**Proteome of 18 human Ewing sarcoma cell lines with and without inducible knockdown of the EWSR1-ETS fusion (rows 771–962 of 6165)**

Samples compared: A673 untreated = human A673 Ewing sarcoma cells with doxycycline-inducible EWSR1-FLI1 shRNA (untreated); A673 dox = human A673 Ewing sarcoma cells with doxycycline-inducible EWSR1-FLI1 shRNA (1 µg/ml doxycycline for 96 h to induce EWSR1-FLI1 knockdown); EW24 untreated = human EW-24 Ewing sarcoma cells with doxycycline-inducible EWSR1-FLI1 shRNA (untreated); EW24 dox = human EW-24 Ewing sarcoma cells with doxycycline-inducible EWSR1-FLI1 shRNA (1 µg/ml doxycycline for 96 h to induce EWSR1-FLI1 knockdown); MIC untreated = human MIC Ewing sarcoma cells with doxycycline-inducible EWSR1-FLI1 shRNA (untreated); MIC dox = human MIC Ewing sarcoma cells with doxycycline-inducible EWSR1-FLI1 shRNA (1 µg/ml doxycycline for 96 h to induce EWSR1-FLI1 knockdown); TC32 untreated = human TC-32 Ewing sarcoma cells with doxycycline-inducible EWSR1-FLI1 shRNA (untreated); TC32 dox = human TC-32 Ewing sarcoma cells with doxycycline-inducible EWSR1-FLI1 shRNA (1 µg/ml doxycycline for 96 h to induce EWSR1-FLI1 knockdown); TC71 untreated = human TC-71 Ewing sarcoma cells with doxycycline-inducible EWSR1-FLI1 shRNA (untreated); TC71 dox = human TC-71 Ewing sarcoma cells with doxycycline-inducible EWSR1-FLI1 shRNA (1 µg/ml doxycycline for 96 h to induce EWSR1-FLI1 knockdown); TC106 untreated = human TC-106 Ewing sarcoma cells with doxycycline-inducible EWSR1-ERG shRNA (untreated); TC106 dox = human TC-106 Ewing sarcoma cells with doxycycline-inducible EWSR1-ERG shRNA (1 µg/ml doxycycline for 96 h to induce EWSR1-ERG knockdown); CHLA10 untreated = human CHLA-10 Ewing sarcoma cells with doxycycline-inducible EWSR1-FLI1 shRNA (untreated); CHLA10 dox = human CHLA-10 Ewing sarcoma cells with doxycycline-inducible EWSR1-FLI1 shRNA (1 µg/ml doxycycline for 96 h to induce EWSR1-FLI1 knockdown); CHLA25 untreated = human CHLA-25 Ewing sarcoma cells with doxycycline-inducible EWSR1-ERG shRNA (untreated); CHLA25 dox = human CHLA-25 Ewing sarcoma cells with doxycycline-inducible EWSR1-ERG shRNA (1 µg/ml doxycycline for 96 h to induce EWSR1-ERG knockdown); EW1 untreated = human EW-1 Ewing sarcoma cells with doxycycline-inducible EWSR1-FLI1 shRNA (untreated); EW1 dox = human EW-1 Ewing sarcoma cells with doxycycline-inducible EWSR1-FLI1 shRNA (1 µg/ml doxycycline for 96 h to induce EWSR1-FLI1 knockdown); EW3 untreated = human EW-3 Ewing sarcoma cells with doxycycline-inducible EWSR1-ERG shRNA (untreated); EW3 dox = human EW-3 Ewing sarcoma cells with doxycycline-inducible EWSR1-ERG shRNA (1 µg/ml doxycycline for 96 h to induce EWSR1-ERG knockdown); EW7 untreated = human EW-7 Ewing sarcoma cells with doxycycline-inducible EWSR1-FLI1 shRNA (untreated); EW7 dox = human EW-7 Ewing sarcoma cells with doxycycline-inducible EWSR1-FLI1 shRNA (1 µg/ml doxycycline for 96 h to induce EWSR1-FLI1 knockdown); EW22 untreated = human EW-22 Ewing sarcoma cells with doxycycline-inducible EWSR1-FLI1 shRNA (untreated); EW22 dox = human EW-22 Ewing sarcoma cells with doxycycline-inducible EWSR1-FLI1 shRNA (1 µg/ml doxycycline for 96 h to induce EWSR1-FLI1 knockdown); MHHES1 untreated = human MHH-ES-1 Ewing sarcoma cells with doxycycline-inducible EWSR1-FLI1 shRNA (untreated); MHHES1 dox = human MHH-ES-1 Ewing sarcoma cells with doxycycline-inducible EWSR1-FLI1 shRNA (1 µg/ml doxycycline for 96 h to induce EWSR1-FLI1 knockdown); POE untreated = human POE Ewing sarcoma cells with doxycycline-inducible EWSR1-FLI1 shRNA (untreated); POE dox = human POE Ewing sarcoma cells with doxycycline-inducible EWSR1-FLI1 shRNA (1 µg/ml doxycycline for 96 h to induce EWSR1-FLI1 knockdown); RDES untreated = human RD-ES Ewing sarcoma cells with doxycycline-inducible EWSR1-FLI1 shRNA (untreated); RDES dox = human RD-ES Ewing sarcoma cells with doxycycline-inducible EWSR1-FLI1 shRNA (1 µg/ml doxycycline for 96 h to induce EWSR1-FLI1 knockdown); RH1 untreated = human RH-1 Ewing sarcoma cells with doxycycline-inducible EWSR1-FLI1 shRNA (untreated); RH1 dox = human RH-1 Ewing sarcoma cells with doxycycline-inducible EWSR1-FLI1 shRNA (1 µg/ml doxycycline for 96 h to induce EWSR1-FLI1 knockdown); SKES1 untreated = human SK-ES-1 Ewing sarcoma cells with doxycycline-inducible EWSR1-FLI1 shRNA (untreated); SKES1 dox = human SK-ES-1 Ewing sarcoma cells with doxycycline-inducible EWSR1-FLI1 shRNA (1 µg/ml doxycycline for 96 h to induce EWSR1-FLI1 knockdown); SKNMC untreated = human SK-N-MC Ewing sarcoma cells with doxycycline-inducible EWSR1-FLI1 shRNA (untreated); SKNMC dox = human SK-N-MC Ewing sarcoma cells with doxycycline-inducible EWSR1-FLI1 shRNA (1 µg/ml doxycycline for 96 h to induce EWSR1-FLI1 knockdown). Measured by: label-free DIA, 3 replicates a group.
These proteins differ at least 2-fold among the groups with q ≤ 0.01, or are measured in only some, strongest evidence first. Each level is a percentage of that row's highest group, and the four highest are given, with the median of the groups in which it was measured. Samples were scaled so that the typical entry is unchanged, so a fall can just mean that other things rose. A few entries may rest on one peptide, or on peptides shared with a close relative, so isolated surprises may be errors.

| gene | accession | levels |
| --- | --- | --- |
| RIDA | P52758 | EW1 untreated (100), EW1 dox (46), EW7 untreated (44), EW7 dox (40), median of 26 (13) |
| NDUFS4 | O43181 | EW3 untreated (100), EW3 dox (95), EW7 dox (77), TC32 untreated (76), median of 34 (38) |
| NUDT12 | Q9BQG2 | EW3 dox (100), MIC untreated (74), TC106 dox (74), TC32 dox (73), median of 24 (50) |
| GPI | P06744 | RH1 dox (100), RH1 untreated (92), A673 dox (25), A673 untreated (23), median of 36 (13) |
| SEPTIN5 | Q99719 | CHLA10 untreated (100), CHLA25 untreated (83), EW3 untreated (73), CHLA25 dox (71), median of 34 (18) |
| MADD | Q8WXG6 | EW3 dox (100), EW3 untreated (90), RH1 dox (84), RH1 untreated (76), median of 24 (23) |
| ARRB1 | P49407 | SKNMC dox (100), EW7 dox (95), TC71 dox (95), EW7 untreated (88), median of 30 (29) |
| GTPBP6 | O43824 | RH1 dox (100), RH1 untreated (81), EW7 dox (44), EW7 untreated (29), median of 10 (21) |
| STXBP4 | Q6ZWJ1 | TC106 dox (100), TC106 untreated (100), SKES1 untreated (71), SKES1 dox (64), median of 20 (15) |
| PCYOX1L | Q8NBM8 | SKNMC dox (100), MIC dox (79), SKNMC untreated (68), MIC untreated (66), median of 32 (22) |
| FAHD2A | Q96GK7 | EW7 dox (100), EW7 untreated (69), TC71 dox (61), RH1 dox (48), median of 34 (23) |
| ADA | P00813 | TC106 dox (100), EW24 untreated (72), EW24 dox (72), TC106 untreated (65), median of 24 (16) |
| SMPD1 | P17405 | POE untreated (100), CHLA25 untreated (93), POE dox (68), CHLA10 untreated (65), median of 20 (22) |
| ATP5IF1 | Q9UII2 | EW7 dox (100), EW7 untreated (90), SKES1 dox (22), MHHES1 dox (18), median of 34 (10) |
| GTF3C2 | Q8WUA4 | POE dox (100), TC71 untreated (91), TC71 dox (88), POE untreated (81), median of 32 (37) |
| USP24 | Q9UPU5 | TC106 dox (100), TC106 untreated (37), MIC dox (18), MHHES1 dox (17), median of 36 (12) |
| SLC27A3 | Q5K4L6 | EW7 dox (100), EW7 untreated (83), CHLA10 dox (12), CHLA10 untreated (12), median of 10 (6) |
| ITGA5 | P08648 | RDES dox (100), TC106 untreated (94), TC106 dox (70), RDES untreated (57), median of 34 (15) |
| GSTM2 | P28161 | EW22 dox (100), EW22 untreated (82), CHLA25 dox (67), CHLA25 untreated (55), median of 36 (25) |
| EFNB1 | P98172 | CHLA25 dox (100), CHLA25 untreated (93), CHLA10 dox (92), TC32 dox (73), median of 36 (27) |
| NGFR | P08138 | SKES1 untreated (100), SKNMC untreated (84), POE untreated (59), EW7 untreated (45), median of 36 (13) |
| POLR3C | Q9BUI4 | RH1 untreated (100), RH1 dox (92), POE untreated (84), TC71 dox (83), median of 36 (58) |
| STX18 | Q9P2W9 | SKNMC untreated (100), SKNMC dox (91), EW24 untreated (42), MIC untreated (41), median of 36 (27) |
| IVNS1ABP | Q9Y6Y0 | EW3 untreated (100), EW3 dox (83), TC32 untreated (74), TC32 dox (60), median of 36 (13) |
| PAWR | Q96IZ0 | CHLA25 untreated (100), MHHES1 dox (77), CHLA25 dox (64), EW24 untreated (61), median of 34 (31) |
| BAIAP2 | Q9UQB8 | A673 dox (100), A673 untreated (66), RH1 dox (49), EW7 untreated (45), median of 36 (21) |
| EHD1 | Q9H4M9 | RDES dox (100), A673 dox (78), RDES untreated (56), MHHES1 dox (44), median of 36 (19) |
| SMC3 | Q9UQE7 | MIC untreated (100), EW7 untreated (89), MIC dox (71), EW1 untreated (65), median of 36 (42) |
| PDLIM1 | O00151 | MHHES1 dox (100), RDES dox (43), A673 dox (36), TC71 dox (29), median of 20 (12) |
| CEP350 | Q5VT06 | CHLA25 untreated (100), TC106 dox (71), TC106 untreated (60), CHLA25 dox (40), median of 36 (11) |
| GNB4 | Q9HAV0 | TC32 untreated (100), TC32 dox (91), MIC dox (77), MIC untreated (76), median of 36 (36) |
| SULT1A1 | P50225 | RH1 dox (100), RH1 untreated (97), POE untreated (90), POE dox (68), median of 20 (31) |
| TCAF1 | Q9Y4C2 | CHLA10 dox (100), CHLA10 untreated (98), TC106 untreated (51), SKNMC dox (40), median of 32 (18) |
| BLVRB | P30043 | SKNMC untreated (100), SKNMC dox (90), EW7 dox (80), EW7 untreated (71), median of 36 (36) |
| USP32 | Q8NFA0 | TC106 dox (100), CHLA25 untreated (61), TC106 untreated (51), CHLA25 dox (29), median of 10 (17) |
| TRAPPC9 | Q96Q05 | A673 dox (100), MHHES1 dox (91), RDES dox (88), TC32 dox (81), median of 36 (22) |
| AK6 | Q9Y3D8 | TC106 untreated (100), TC106 dox (92), EW1 untreated (64), SKNMC untreated (56), median of 34 (24) |
| DAG1 | Q14118 | TC32 dox (100), TC32 untreated (92), EW22 dox (56), SKNMC dox (56), median of 22 (36) |
| PRKACB | P22694 | RDES dox (100), EW22 dox (54), EW22 untreated (53), MIC dox (51), median of 34 (38) |
| SLC25A12 | O75746 | SKNMC dox (100), RH1 dox (99), RH1 untreated (96), SKNMC untreated (78), median of 36 (36) |
| SYT15 | Q9BQS2 | EW7 dox (100), CHLA25 dox (66), EW22 dox (66), TC106 dox (64), median of 36 (23) |
| ACADM | P11310 | MHHES1 dox (100), SKES1 dox (97), TC71 untreated (90), TC71 dox (86), median of 36 (52) |
| THNSL1 | Q8IYQ7 | CHLA25 untreated (100), EW3 untreated (59), TC71 dox (49), EW7 dox (49), median of 36 (16) |
| NIBAN2 | Q96TA1 | RDES dox (100), RDES untreated (73), A673 dox (52), EW24 untreated (32), median of 36 (13) |
| PACSIN2 | Q9UNF0 | EW7 dox (100), EW7 untreated (82), RDES dox (68), A673 dox (62), median of 36 (22) |
| ZC3HAV1L | Q96H79 | TC71 untreated (100), SKNMC dox (85), TC71 dox (80), SKNMC untreated (73), median of 30 (32) |
| CHEK1 | O14757 | MHHES1 untreated (100), SKNMC dox (85), SKNMC untreated (75), A673 untreated (70), median of 32 (24) |
| CCNB1 | P14635 | RH1 untreated (100), EW1 untreated (98), TC106 untreated (74), RH1 dox (71), median of 36 (29) |
| HPCAL1 | P37235 | EW7 dox (100), EW7 untreated (64), SKNMC dox (35), SKNMC untreated (28), median of 28 (13) |
| RANBP10 | Q6VN20 | EW24 dox (100), EW24 untreated (95), RDES dox (63), MHHES1 dox (56), median of 28 (33) |
| C11orf54 | Q9H0W9 | CHLA25 untreated (100), CHLA25 dox (99), MHHES1 dox (82), A673 dox (80), median of 36 (35) |
| PBK | Q96KB5 | TC106 untreated (100), EW1 untreated (72), RH1 untreated (71), TC106 dox (66), median of 36 (36) |
| ERO1A | Q96HE7 | A673 dox (100), RDES dox (95), A673 untreated (83), RDES untreated (67), median of 34 (27) |
| RPRD1A | Q96P16 | EW24 dox (100), EW24 untreated (98), EW22 untreated (66), EW3 untreated (65), median of 36 (34) |
| HMGCS1 | Q01581 | TC71 untreated (100), RDES dox (94), TC32 untreated (68), TC106 untreated (67), median of 36 (24) |
| IRF2BPL | Q9H1B7 | TC106 dox (100), TC106 untreated (85), CHLA10 dox (61), EW7 dox (44), median of 36 (20) |
| KIF2C | Q99661 | RDES untreated (100), RH1 untreated (83), RDES dox (82), TC71 untreated (72), median of 36 (25) |
| MACROD1 | Q9BQ69 | CHLA25 dox (100), CHLA25 untreated (90), SKNMC untreated (73), EW22 dox (67), median of 34 (29) |
| TP53 | P04637 | EW1 dox (100), EW1 untreated (86), EW24 dox (41), EW24 untreated (37), median of 22 (20) |
| APEH | P13798 | CHLA25 dox (100), TC106 untreated (97), MIC dox (95), TC106 dox (94), median of 36 (41) |
| CNOT7 | Q9UIV1 | EW1 dox (100), CHLA10 untreated (93), EW1 untreated (88), CHLA10 dox (87), median of 36 (57) |
| STK24 | Q9Y6E0 | SKNMC dox (100), CHLA25 untreated (85), SKNMC untreated (84), TC32 dox (73), median of 34 (29) |
| PDE3A | Q14432 | MHHES1 untreated (100), POE untreated (97), SKES1 dox (95), RDES untreated (93), median of 36 (58) |
| COMMD7 | Q86VX2 | RH1 untreated (100), RH1 dox (83), MHHES1 untreated (73), A673 untreated (70), median of 26 (41) |
| DHCR7 | Q9UBM7 | TC32 untreated (100), MHHES1 dox (94), MHHES1 untreated (85), TC32 dox (80), median of 36 (33) |
| MOCS3 | O95396 | EW7 dox (100), EW7 untreated (90), EW24 untreated (78), EW24 dox (70), median of 32 (29) |
| LARP4 | Q71RC2 | RH1 untreated (100), EW7 untreated (90), TC71 untreated (86), RH1 dox (83), median of 36 (36) |
| TRUB1 | Q8WWH5 | EW7 untreated (100), EW7 dox (95), EW3 dox (76), EW3 untreated (75), median of 36 (42) |
| NDUFA2 | O43678 | EW3 untreated (100), TC32 dox (98), EW3 dox (85), TC32 untreated (84), median of 32 (34) |
| PEG10 | Q86TG7 | EW24 dox (100), EW1 dox (96), TC71 dox (93), CHLA25 untreated (81), median of 34 (44) |
| CALU | O43852 | EW22 dox (100), MIC dox (65), CHLA10 dox (63), EW22 untreated (61), median of 36 (35) |
| PEPD | P12955 | RH1 dox (100), RH1 untreated (92), A673 dox (69), A673 untreated (60), median of 36 (35) |
| FBXW11 | Q9UKB1 | CHLA10 untreated (100), RH1 dox (97), RH1 untreated (87), SKES1 dox (70), median of 22 (56) |
| SERPINH1 | P50454 | A673 dox (100), MHHES1 dox (99), EW22 dox (99), MHHES1 untreated (72), median of 36 (22) |
| TXLNA | P40222 | RH1 untreated (100), RH1 dox (94), POE untreated (72), EW7 untreated (72), median of 36 (38) |
| TAOK1 | Q7L7X3 | RDES dox (100), RDES untreated (96), SKNMC dox (94), TC32 dox (85), median of 36 (43) |
| HSPA6 | P17066 | TC106 dox (100), TC106 untreated (83), CHLA10 dox (80), CHLA10 untreated (73), median of 36 (23) |
| ATP5F1D | P30049 | TC106 dox (100), TC106 untreated (49), TC71 dox (23), CHLA25 untreated (19), median of 36 (9) |
| KDSR | Q06136 | EW7 untreated (100), EW7 dox (96), EW24 untreated (82), EW3 untreated (75), median of 36 (48) |
| TMEM132A | Q24JP5 | EW3 dox (100), EW3 untreated (63), EW22 dox (36), CHLA25 dox (35), median of 18 (15) |
| IAH1 | Q2TAA2 | EW3 dox (100), EW3 untreated (83), MIC dox (66), MIC untreated (64), median of 28 (32) |
| CNN2 | Q99439 | POE dox (100), RDES untreated (94), POE untreated (89), RH1 dox (83), median of 36 (23) |
| NECTIN2 | Q92692 | A673 dox (100), A673 untreated (76), EW22 dox (75), RDES dox (69), median of 36 (20) |
| PALM2AKAP2 | Q9Y2D5 | A673 dox (100), EW3 dox (75), EW3 untreated (59), A673 untreated (51), median of 18 (21) |
| SURF6 | O75683 | TC71 untreated (100), EW1 dox (98), EW1 untreated (93), MHHES1 dox (85), median of 34 (45) |
| FN3K | Q9H479 | MIC untreated (100), MIC dox (94), EW3 dox (57), EW3 untreated (53), median of 16 (31) |
| MTHFSD | Q2M296 | MHHES1 dox (100), EW24 dox (99), TC32 dox (90), TC32 untreated (77), median of 16 (7) |
| PEX11B | O96011 | EW7 dox (100), EW7 untreated (88), TC32 dox (86), EW22 dox (85), median of 30 (32) |
| KRTCAP2 | Q8N6L1 | POE untreated (100), A673 dox (99), POE dox (84), A673 untreated (74), median of 36 (41) |
| DHODH | Q02127 | CHLA25 dox (100), EW1 dox (84), CHLA25 untreated (82), EW1 untreated (74), median of 34 (30) |
| ABRACL | Q9P1F3 | TC106 dox (100), SKNMC untreated (61), EW22 untreated (60), TC106 untreated (52), median of 36 (19) |
| GSTM3 | P21266 | EW22 dox (100), A673 untreated (97), EW22 untreated (89), CHLA10 untreated (88), median of 36 (32) |
| HEATR6 | Q6AI08 | RDES dox (100), A673 dox (83), A673 untreated (67), MIC dox (61), median of 36 (26) |
| TRIM26 | Q12899 | RDES untreated (100), TC71 untreated (98), POE untreated (95), EW3 dox (93), median of 34 (31) |
| MCAT | Q8IVS2 | CHLA25 untreated (100), MHHES1 dox (93), CHLA25 dox (77), EW1 dox (68), median of 36 (40) |
| WDR62 | O43379 | RH1 untreated (100), RH1 dox (76), A673 untreated (13), RDES untreated (13), median of 14 (8) |
| HINT1 | P49773 | TC106 dox (100), TC106 untreated (96), CHLA25 untreated (42), SKES1 untreated (40), median of 36 (22) |
| NUP50 | Q9UKX7 | CHLA25 untreated (100), CHLA25 dox (73), TC106 untreated (45), EW3 untreated (42), median of 36 (24) |
| TIA1 | P31483 | MIC untreated (100), MIC dox (96), CHLA10 dox (81), EW3 untreated (76), median of 36 (43) |
| LRPAP1 | P30533 | EW22 dox (100), RH1 untreated (87), RH1 dox (80), EW22 untreated (78), median of 34 (29) |
| SUN1 | O94901 | A673 dox (100), A673 untreated (79), EW24 dox (49), MIC untreated (49), median of 36 (25) |
| SLU7 | O95391 | SKES1 dox (100), EW1 untreated (97), EW1 dox (95), SKES1 untreated (89), median of 34 (11) |
| GNA11 | P29992 | CHLA10 dox (100), CHLA10 untreated (97), EW3 dox (58), EW7 dox (51), median of 36 (33) |
| BDH2 | Q9BUT1 | TC106 dox (100), EW3 dox (84), POE dox (83), MIC untreated (82), median of 30 (47) |
| ADGRE5 | P48960 | TC32 untreated (100), TC106 dox (85), SKNMC dox (80), SKNMC untreated (75), median of 22 (23) |
| ERAP1 | Q9NZ08 | TC32 dox (100), TC32 untreated (96), EW1 dox (76), EW1 untreated (61), median of 26 (40) |
| KPNA2 | P52292 | TC106 untreated (100), TC106 dox (95), RDES untreated (53), EW24 untreated (50), median of 36 (27) |
| MARS2 | Q96GW9 | CHLA10 untreated (100), CHLA10 dox (90), SKNMC untreated (45), MIC untreated (39), median of 22 (23) |
| RNASEH2A | O75792 | CHLA25 untreated (100), SKNMC dox (87), SKNMC untreated (84), CHLA25 dox (78), median of 36 (30) |
| PTPN12 | Q05209 | EW22 untreated (100), EW22 dox (81), EW3 untreated (56), RH1 dox (55), median of 16 (2) |
| GNPDA1 | P46926 | SKNMC dox (100), SKNMC untreated (62), MIC dox (46), MIC untreated (43), median of 36 (24) |
| ACAA1 | P09110 | EW22 dox (100), TC71 dox (76), EW22 untreated (67), EW24 dox (55), median of 36 (29) |
| C8orf82 | Q6P1X6 | EW7 dox (100), A673 untreated (80), SKNMC dox (77), A673 dox (73), median of 36 (34) |
| C5orf22 | Q49AR2 | EW24 dox (100), EW24 untreated (87), EW1 dox (46), TC106 dox (44), median of 34 (21) |
| PIAS2 | O75928 | RH1 untreated (100), RH1 dox (54), MHHES1 dox (19), A673 untreated (17), median of 34 (5) |
| ELOVL1 | Q9BW60 | RDES dox (100), TC32 untreated (88), MHHES1 dox (85), TC32 dox (76), median of 34 (39) |
| ATG7 | O95352 | EW1 dox (100), RDES dox (93), RDES untreated (84), EW1 untreated (78), median of 28 (34) |
| ISLR | O14498 | EW22 dox (100), EW22 untreated (31), CHLA10 dox (13), CHLA10 untreated (4), median of 6 (4) |
| IGF1R | P08069 | TC106 dox (100), TC106 untreated (79), EW3 untreated (38), EW3 dox (37), median of 18 (18) |
| AS3MT | Q9HBK9 | TC32 untreated (100), POE untreated (78), TC32 dox (59), MIC untreated (54), median of 28 (19) |
| MYADM | Q96S97 | A673 dox (100), A673 untreated (95), EW22 dox (92), TC32 dox (84), median of 36 (35) |
| TMED1 | Q13445 | TC71 dox (100), EW1 dox (100), A673 dox (78), TC106 dox (73), median of 34 (48) |
| BRI3BP | Q8WY22 | EW3 untreated (100), SKNMC dox (82), EW3 dox (78), SKNMC untreated (75), median of 36 (42) |
| SHPK | Q9UHJ6 | POE untreated (100), POE dox (76), EW1 untreated (52), EW1 dox (50), median of 30 (29) |
| DCXR | Q7Z4W1 | MIC dox (100), MIC untreated (85), SKNMC dox (79), SKNMC untreated (57), median of 36 (24) |
| SEPHS1 | P49903 | CHLA10 dox (100), CHLA10 untreated (76), POE dox (58), TC106 dox (57), median of 36 (37) |
| HEXIM1 | O94992 | EW7 untreated (100), EW7 dox (88), EW24 untreated (86), EW24 dox (84), median of 36 (40) |
| FADD | Q13158 | A673 untreated (100), A673 dox (85), SKNMC untreated (69), EW3 untreated (64), median of 32 (36) |
| ANXA6 | P08133 | RDES dox (100), MIC dox (98), POE dox (94), TC106 dox (94), median of 36 (59) |
| GSTO1 | P78417 | EW7 dox (100), TC106 dox (97), EW7 untreated (90), TC106 untreated (84), median of 36 (56) |
| TPM1 | P09493 | EW7 untreated (100), EW7 dox (67), A673 dox (49), CHLA10 untreated (40), median of 36 (17) |
| DHRS1 | Q96LJ7 | EW7 dox (100), EW7 untreated (81), SKNMC untreated (58), SKNMC dox (57), median of 20 (17) |
| MTHFD2 | P13995 | RDES untreated (100), TC106 dox (100), RDES dox (95), RH1 untreated (91), median of 36 (35) |
| BNIP2 | Q12982 | TC32 untreated (100), EW24 untreated (51), EW24 dox (45), TC32 dox (29), median of 36 (11) |
| RPF1 | Q9H9Y2 | EW1 untreated (100), EW1 dox (92), TC71 untreated (66), TC106 untreated (55), median of 32 (22) |
| ECI2 | O75521 | SKNMC untreated (100), SKNMC dox (94), EW22 untreated (90), EW22 dox (73), median of 36 (20) |
| TPP1 | O14773 | CHLA25 dox (100), CHLA25 untreated (89), A673 dox (76), EW7 dox (67), median of 34 (21) |
| SEC24D | O94855 | A673 dox (100), RDES dox (96), EW22 dox (54), MHHES1 dox (51), median of 34 (31) |
| NOTCH2 | Q04721 | EW22 dox (100), MHHES1 dox (99), SKNMC dox (97), MHHES1 untreated (95), median of 32 (37) |
| GDAP1 | Q8TB36 | MIC untreated (100), MIC dox (77), SKNMC untreated (72), SKES1 untreated (50), median of 36 (21) |
| ALDH5A1 | P51649 | CHLA10 dox (100), CHLA10 untreated (98), EW7 dox (97), EW7 untreated (77), median of 36 (25) |
| CDC123 | O75794 | CHLA25 untreated (100), CHLA25 dox (72), TC71 untreated (45), RDES untreated (41), median of 36 (22) |
| PRUNE1 | Q86TP1 | CHLA10 dox (100), TC32 dox (98), EW22 dox (92), EW22 untreated (89), median of 34 (28) |
| AKT3 | Q9Y243 | CHLA10 untreated (100), CHLA10 dox (83), EW3 dox (25), TC32 untreated (23), median of 12 (9) |
| CDC37L1 | Q7L3B6 | EW3 dox (100), CHLA25 dox (65), EW3 untreated (55), CHLA25 untreated (42), median of 8 (15) |
| CNPY4 | Q8N129 | EW22 dox (100), CHLA10 dox (81), EW22 untreated (78), CHLA10 untreated (62), median of 32 (17) |
| NDUFA8 | P51970 | EW3 dox (100), TC106 untreated (90), TC71 dox (90), EW3 untreated (81), median of 34 (47) |
| HPS3 | Q969F9 | CHLA25 dox (100), CHLA25 untreated (92), POE dox (40), POE untreated (38), median of 12 (16) |
| HMGA1 | P17096 | TC71 untreated (100), RDES dox (88), TC71 dox (86), TC32 dox (74), median of 36 (42) |
| WFS1 | O76024 | EW7 untreated (100), EW7 dox (74), EW22 dox (69), A673 dox (59), median of 28 (14) |
| NDUFB9 | Q9Y6M9 | TC71 dox (100), CHLA10 untreated (99), TC71 untreated (96), EW1 untreated (89), median of 34 (45) |
| VTI1A | Q96AJ9 | EW1 dox (100), EW1 untreated (86), CHLA25 untreated (80), SKES1 untreated (71), median of 32 (32) |
| HDAC6 | Q9UBN7 | RH1 dox (100), SKNMC dox (96), RH1 untreated (86), SKNMC untreated (83), median of 26 (58) |
| UBE2S | Q16763 | RDES untreated (100), RDES dox (44), A673 untreated (39), TC106 untreated (38), median of 36 (21) |
| HTATSF1 | O43719 | EW7 untreated (100), EW7 dox (59), TC106 untreated (45), SKES1 dox (36), median of 36 (15) |
| SIN3A | Q96ST3 | SKNMC dox (100), POE dox (92), EW24 dox (80), TC71 dox (79), median of 36 (54) |
| SLC35F6 | Q8N357 | POE untreated (100), POE dox (84), EW1 dox (81), RDES dox (81), median of 36 (39) |
| DAPK1 | P53355 | SKNMC dox (100), A673 untreated (98), TC106 untreated (88), POE dox (88), median of 22 (51) |
| MAPKAPK2 | P49137 | CHLA10 dox (100), CHLA10 untreated (82), RH1 dox (66), MIC dox (52), median of 34 (29) |
| CD2AP | Q9Y5K6 | MHHES1 dox (100), MHHES1 untreated (85), SKES1 untreated (84), SKES1 dox (82), median of 34 (32) |
| TRIM23 | P36406 | CHLA25 dox (100), CHLA25 untreated (82), SKES1 dox (70), SKES1 untreated (52), median of 36 (16) |
| BEND3 | Q5T5X7 | TC106 untreated (100), TC106 dox (97), TC71 untreated (79), TC71 dox (72), median of 12 (9) |
| F10 | P00742 | TC106 dox (100), TC106 untreated (93), CHLA25 untreated (65), CHLA10 dox (49), median of 16 (13) |
| ATE1 | O95260 | CHLA25 dox (100), TC32 dox (99), TC32 untreated (95), EW1 dox (84), median of 36 (35) |
| RALB | P11234 | RH1 dox (100), CHLA25 dox (76), RH1 untreated (74), CHLA25 untreated (68), median of 36 (26) |
| KDM2A | Q9Y2K7 | MHHES1 dox (100), MHHES1 untreated (87), EW1 untreated (76), RDES untreated (73), median of 36 (31) |
| TTC19 | Q6DKK2 | SKNMC dox (100), SKNMC untreated (95), EW1 dox (27), CHLA25 dox (27), median of 14 (21) |
| TXNRD2 | Q9NNW7 | CHLA10 dox (100), CHLA10 untreated (81), EW7 dox (39), MIC dox (37), median of 36 (19) |
| STRN | O43815 | A673 untreated (100), A673 dox (86), EW3 dox (80), MIC dox (76), median of 36 (53) |
| TPM3 | P06753 | EW7 untreated (100), EW7 dox (66), CHLA10 untreated (38), CHLA10 dox (36), median of 36 (17) |
| ADAMTS4 | O75173 | EW22 dox (100), EW3 dox (66), EW24 dox (59), TC32 untreated (53), median of 20 (21) |
| GNA13 | Q14344 | TC106 dox (100), CHLA25 untreated (60), TC106 untreated (45), CHLA25 dox (35), median of 36 (7) |
| RPIA | P49247 | TC71 untreated (100), TC71 dox (82), EW1 untreated (63), EW1 dox (55), median of 36 (32) |
| MICAL1 | Q8TDZ2 | POE dox (100), TC32 dox (84), EW3 dox (62), TC32 untreated (56), median of 20 (18) |
| TMEM164 | Q5U3C3 | TC71 untreated (100), TC71 dox (77), A673 untreated (75), A673 dox (65), median of 22 (12) |
| CAP2 | P40123 | EW24 dox (100), EW22 dox (90), RH1 untreated (84), RH1 dox (82), median of 28 (29) |
| PRRC2B | Q5JSZ5 | POE untreated (100), POE dox (98), SKES1 untreated (79), SKES1 dox (78), median of 34 (31) |
| GSTK1 | Q9Y2Q3 | EW7 dox (100), RH1 dox (62), SKES1 dox (59), EW7 untreated (58), median of 34 (25) |
| DOCK8 | Q8NF50 | TC106 dox (100), CHLA25 untreated (73), EW7 dox (54), TC106 untreated (48), median of 34 (20) |
| BRD8 | Q9H0E9 | EW24 dox (100), TC71 dox (89), EW24 untreated (78), EW1 untreated (63), median of 30 (44) |
| ALDH7A1 | P49419 | EW7 untreated (100), EW7 dox (77), SKNMC dox (52), EW1 untreated (39), median of 36 (15) |
| RNMT | O43148 | EW24 dox (100), EW24 untreated (89), EW22 dox (77), EW22 untreated (71), median of 36 (36) |
| RIOX1 | Q9H6W3 | CHLA10 untreated (100), CHLA10 dox (93), EW3 dox (84), EW3 untreated (63), median of 26 (21) |
| CD276 | Q5ZPR3 | EW22 dox (100), POE dox (96), POE untreated (85), EW7 dox (57), median of 36 (18) |
| PRCC | Q92733 | EW3 dox (100), EW7 untreated (98), EW3 untreated (97), CHLA10 dox (79), median of 36 (33) |
| LAMP1 | P11279 | CHLA25 dox (100), CHLA25 untreated (96), EW22 dox (61), EW24 dox (58), median of 36 (31) |
| ICMT | O60725 | SKES1 untreated (100), SKNMC untreated (91), SKES1 dox (89), SKNMC dox (81), median of 36 (32) |
| UBE2T | Q9NPD8 | TC32 untreated (100), TC32 dox (82), TC106 untreated (76), CHLA25 untreated (61), median of 36 (35) |
| NTPCR | Q9BSD7 | TC32 untreated (100), TC32 dox (96), EW3 dox (85), SKES1 dox (81), median of 36 (52) |
| CEP97 | Q8IW35 | EW7 dox (100), EW22 dox (98), EW7 untreated (92), CHLA10 dox (86), median of 28 (46) |
| ACOT7 | O00154 | CHLA25 dox (100), EW22 untreated (98), CHLA25 untreated (95), SKNMC untreated (86), median of 36 (50) |
| FKBP5 | Q13451 | SKNMC dox (100), POE dox (74), SKNMC untreated (71), POE untreated (69), median of 26 (37) |